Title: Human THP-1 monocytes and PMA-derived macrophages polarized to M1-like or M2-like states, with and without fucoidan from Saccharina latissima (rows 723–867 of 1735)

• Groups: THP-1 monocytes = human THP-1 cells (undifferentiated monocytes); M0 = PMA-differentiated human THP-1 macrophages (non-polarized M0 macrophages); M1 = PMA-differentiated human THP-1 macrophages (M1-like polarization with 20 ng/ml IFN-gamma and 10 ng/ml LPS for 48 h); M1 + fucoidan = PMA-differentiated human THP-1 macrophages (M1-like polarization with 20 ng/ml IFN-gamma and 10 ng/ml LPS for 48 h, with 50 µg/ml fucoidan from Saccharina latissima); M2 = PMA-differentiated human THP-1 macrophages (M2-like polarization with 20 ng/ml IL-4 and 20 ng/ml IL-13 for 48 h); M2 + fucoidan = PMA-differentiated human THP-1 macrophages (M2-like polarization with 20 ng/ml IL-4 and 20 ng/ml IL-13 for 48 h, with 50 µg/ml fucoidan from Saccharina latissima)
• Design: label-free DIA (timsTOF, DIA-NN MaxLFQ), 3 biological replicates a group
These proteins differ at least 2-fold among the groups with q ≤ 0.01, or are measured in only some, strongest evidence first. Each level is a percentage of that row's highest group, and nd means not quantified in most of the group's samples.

Gene,Protein,THP-1 monocytes,M0,M1,M1 + fucoidan,M2,M2 + fucoidan
SLC30A1,Proton-coupled zinc antiporter SLC30A1,39,75,100,70,72,58
SDS,L-serine dehydratase/L-threonine deaminase,nd,52,100,85,38,29
TARBP1,tRNA (guanosine(18)-2'-O)-methyltransferase TARBP1,100,34,35,33,36,37
AFG3L2,Mitochondrial inner membrane m-AAA protease component AFG3L2,45,100,97,97,100,99
PARP14,Protein mono-ADP-ribosyltransferase PARP14,40,43,100,86,52,29
MDC1,Mediator of DNA damage checkpoint protein 1,100,25,28,33,22,20
EVI2B,Protein EVI2B,33,75,96,100,69,79
NOMO2,BOS complex subunit NOMO2,45,100,84,86,91,90
ATP6V1G1,V-type proton ATPase subunit G 1,34,81,88,88,80,100
RB1,Retinoblastoma-associated protein,100,43,48,50,42,41
ECI2,Enoyl-CoA delta isomerase 2,40,100,94,91,87,84
DRAM2,DNA damage-regulated autophagy modulator protein 2,22,100,85,85,90,85
SNX9,Sorting nexin-9,37,100,92,91,82,84
VPS41,Vacuolar protein sorting-associated protein 41 homolog,41,96,100,99,91,97
UFL1,E3 UFM1-protein ligase 1,45,84,100,93,84,86
CGGBP1,CGG triplet repeat-binding protein 1,100,37,33,34,36,36
ZC3H11A,Zinc finger CCCH domain-containing protein 11A,100,46,44,46,40,41
CCDC90B,"Coiled-coil domain-containing protein 90B, mitochondrial",33,100,100,87,89,85
DIAPH1,Protein diaphanous homolog 1,100,49,46,45,48,52
DLD,"Dihydrolipoyl dehydrogenase, mitochondrial",49,100,93,97,98,93
PPFIBP1,Liprin-beta-1,33,40,37,45,100,82
LAMTOR3,Ragulator complex protein LAMTOR3,30,89,81,90,100,86
SLBP,Histone RNA hairpin-binding protein,100,nd,nd,nd,nd,22
PPM1G,Protein phosphatase 1G,100,48,48,46,49,51
KDM1A,Lysine-specific histone demethylase 1A,100,47,45,45,49,45
PITRM1,"Presequence protease, mitochondrial",46,96,96,100,96,95
EIF4H,Eukaryotic translation initiation factor 4H,100,42,54,54,57,57
BAZ1A,Bromodomain adjacent to zinc finger domain protein 1A,100,30,58,49,39,39
GALNT7,N-acetylgalactosaminyltransferase 7,40,93,83,80,92,100
SATB2,DNA-binding protein SATB2,100,25,20,18,23,26
TYMS,Thymidylate synthase,100,nd,nd,nd,nd,22
MDN1,Midasin,100,42,47,45,48,47
MTCH2,Mitochondrial carrier homolog 2,33,91,86,100,81,92
IFIT1,Antiviral innate immune response effector IFIT1,24,nd,100,43,nd,nd
RAP2C,Ras-related protein Rap-2c,44,90,100,96,74,84
NCF4,Neutrophil cytosol factor 4,41,82,100,93,75,93
PDXK,Pyridoxal kinase,39,100,81,83,96,100
HPCAL1,Hippocalcin-like protein 1,18,100,82,87,86,84
XPO5,Exportin-5,100,44,47,44,51,49
CALU,Calumenin,43,100,86,88,81,85
DNAJC11,DnaJ homolog subfamily C member 11,42,100,97,92,80,87
MYO5A,Unconventional myosin-Va,37,100,94,88,78,75
SEC22B,Vesicle-trafficking protein SEC22b,40,90,96,100,93,89
BCL2,Apoptosis regulator Bcl-2,100,28,nd,nd,nd,11
SKAP2,Src kinase-associated phosphoprotein 2,43,73,100,89,61,64
MGST1,Microsomal glutathione S-transferase 1,24,98,77,93,100,97
CCDC127,Coiled-coil domain-containing protein 127,36,100,83,80,79,82
LDHB,L-lactate dehydrogenase B chain,100,57,43,47,54,54
ATP5MF,"ATP synthase F(0) complex subunit f, mitochondrial",36,100,96,87,95,92
TSC22D1,TSC22 domain family protein 1,35,83,100,79,92,98
REEP5,Receptor expression-enhancing protein 5,34,72,87,78,98,100
ABHD4,(Lyso)-N-acylphosphatidylethanolamine lipase,18,82,72,76,100,91
TACC3,Transforming acidic coiled-coil-containing protein 3,100,33,nd,28,43,39
HTATSF1,17S U2 SnRNP complex component HTATSF1,100,50,53,52,44,44
IMMT,MICOS complex subunit MIC60,46,100,90,93,93,93
NDUFA9,"NADH dehydrogenase [ubiquinone] 1 alpha subcomplex subunit 9, mitochondrial",45,100,100,88,98,92
SIRPA,Tyrosine-protein phosphatase non-receptor type substrate 1,44,83,81,100,89,89
SLC12A9,Solute carrier family 12 member 9,39,80,79,91,90,100
ORMDL1,ORM1-like protein 1,33,77,100,91,74,66
DHFR,Dihydrofolate reductase,100,nd,nd,nd,nd,25
PYCARD,Apoptosis-associated speck-like protein containing a CARD,100,47,46,38,55,56
RUVBL1,RuvB-like 1,100,62,46,49,57,57
PUM3,Pumilio homolog 3,100,42,47,48,53,53
CLINT1,Clathrin interactor 1,100,52,46,50,48,50
OGFOD1,Prolyl 3-hydroxylase OGFOD1,100,40,36,35,45,47
TNS3,Tensin-3,44,64,100,89,74,74
CLNS1A,Methylosome subunit pICln,100,36,35,40,52,43
WIPF1,WAS/WASL-interacting protein family member 1,100,40,49,48,41,42
FKBP1A,Peptidyl-prolyl cis-trans isomerase FKBP1A,33,69,49,55,90,100
VASP,Vasodilator-stimulated phosphoprotein,44,96,84,85,97,100
SNUPN,Snurportin-1,100,35,28,27,27,28
ATP6V1B2,"V-type proton ATPase subunit B, brain isoform",42,95,90,100,99,96
PPIH,Peptidyl-prolyl cis-trans isomerase H,100,51,48,46,45,49
GNA13,Guanine nucleotide-binding protein subunit alpha-13,45,80,100,97,66,69
SMPD1,Sphingomyelin phosphodiesterase,24,92,85,83,100,76
TTC1,Tetratricopeptide repeat protein 1,100,49,40,45,59,53
BZW2,eIF5-mimic protein 1,100,52,43,44,64,71
MAFG,Transcription factor MafG,100,57,52,45,38,30
CBS,Cystathionine beta-synthase,100,23,28,nd,16,23
WDR81,WD repeat-containing protein 81,39,93,100,94,78,84
MAX,Protein max,100,33,62,64,38,43
CAD,Multifunctional protein CAD,100,48,51,51,51,53
LRRC8A,Volume-regulated anion channel subunit LRRC8A,34,88,84,91,100,92
ACOT8,Acyl-coenzyme A thioesterase 8,42,97,100,88,94,94
NME3,Nucleoside diphosphate kinase 3,41,88,77,86,100,81
NIFK,MKI67 FHA domain-interacting nucleolar phosphoprotein,100,43,47,47,55,52
TUBA4A,Tubulin alpha-4A chain,100,43,40,43,41,44
PTGES3,Prostaglandin E synthase 3,100,44,48,48,46,50
LAT2,Linker for activation of T-cells family member 2,100,38,39,41,37,32
MTX1,Metaxin-1,41,100,99,94,88,89
SLC7A8,Large neutral amino acids transporter small subunit 2,nd,100,87,99,40,49
TRIM21,E3 ubiquitin-protein ligase TRIM21,43,61,100,81,54,55
LETMD1,LETM1 domain-containing protein 1,20,89,95,100,83,83
AFG1L,AFG1-like ATPase,42,87,100,100,93,89
C5AR1,C5a anaphylatoxin chemotactic receptor 1,nd,100,100,96,43,47
SCRIB,Protein scribble homolog,100,42,48,47,51,48
TCF25,Ribosome quality control complex subunit TCF25,38,100,89,96,100,94
MCMBP,Mini-chromosome maintenance complex-binding protein,100,52,42,47,48,48
TOMM40,Mitochondrial import receptor subunit TOM40 homolog,39,99,86,95,92,100
HSPB1,Heat shock protein beta-1,100,62,44,55,64,60
DEK,Protein DEK,100,52,52,54,46,45
ORC2,Origin recognition complex subunit 2,100,50,43,42,43,38
WAS,Actin nucleation-promoting factor WAS,100,48,61,62,44,50
EMB,Embigin,100,28,nd,nd,43,41
RAB5C,Ras-related protein Rab-5C,47,88,86,85,92,100
PDHX,"Pyruvate dehydrogenase protein X component, mitochondrial",44,100,89,88,88,86
MYO1C,Unconventional myosin-Ic,42,96,100,97,92,93
FKBP2,Peptidyl-prolyl cis-trans isomerase FKBP2,41,100,94,85,96,91
SDC2,Syndecan-2,27,50,73,100,57,70
LPCAT2,Lysophosphatidylcholine acyltransferase 2,41,76,100,76,69,74
SCAMP4,Secretory carrier-associated membrane protein 4,31,98,95,100,87,89
CBFB,Core-binding factor subunit beta,100,42,43,41,44,42
FDPS,Farnesyl pyrophosphate synthase,100,57,43,50,50,53
SAMM50,Sorting and assembly machinery component 50 homolog,36,100,95,98,84,99
SUMF2,Inactive C-alpha-formylglycine-generating enzyme 2,45,92,99,100,78,86
EMC1,ER membrane protein complex subunit 1,44,98,92,93,100,96
SH3PXD2B,SH3 and PX domain-containing protein 2B,27,55,65,58,89,100
CBX3,Chromobox protein homolog 3,100,46,46,48,48,45
RUVBL2,RuvB-like 2,100,59,47,49,56,56
AHSA1,Activator of 90 kDa heat shock protein ATPase homolog 1,100,45,38,45,47,54
IMPDH1,Inosine-5'-monophosphate dehydrogenase 1,100,46,39,48,50,54
LIMS1,LIM and senescent cell antigen-like-containing domain protein 1,40,75,67,66,91,100
SLC17A5,Sialin,42,96,100,94,94,89
IFITM3,Interferon-induced transmembrane protein 3,67,39,100,72,30,28
CLEC3B,Tetranectin,27,62,69,96,84,100
IQGAP1,Ras GTPase-activating-like protein IQGAP1,49,100,94,95,92,94
NIPSNAP2,Protein NipSnap homolog 2,39,83,96,94,94,100
SMC3,Structural maintenance of chromosomes protein 3,100,55,52,51,47,48
NADK,NAD kinase,28,76,100,80,51,64
BMP2K,BMP-2-inducible protein kinase,33,82,100,80,73,77
PTGES2,Prostaglandin E synthase 2,44,93,83,84,100,86
PMPCA,Mitochondrial-processing peptidase subunit alpha,42,100,95,96,99,93
EMC8,ER membrane protein complex subunit 8,40,98,85,100,92,93
DDX18,ATP-dependent RNA helicase DDX18,100,45,44,46,51,53
VPS45,Vacuolar protein sorting-associated protein 45,42,89,100,95,88,90
TSPO,Translocator protein,36,100,79,85,71,68
VDAC1,Non-selective voltage-gated ion channel VDAC1,36,92,87,100,81,95
SERPINH1,Serpin H1,42,88,86,88,100,95
IGF2BP3,Insulin-like growth factor 2 mRNA-binding protein 3,39,79,100,92,85,79
MORC3,MORC family CW-type zinc finger protein 3,100,48,55,58,39,44
IPO9,Importin-9,100,51,47,49,46,50
WDR12,Ribosome biogenesis protein WDR12,100,45,49,47,50,50
TXNRD2,"Thioredoxin reductase 2, mitochondrial",45,100,96,98,85,80
PMVK,Phosphomevalonate kinase,100,50,46,55,43,47
PLA2G4A,Cytosolic phospholipase A2,100,39,90,60,48,49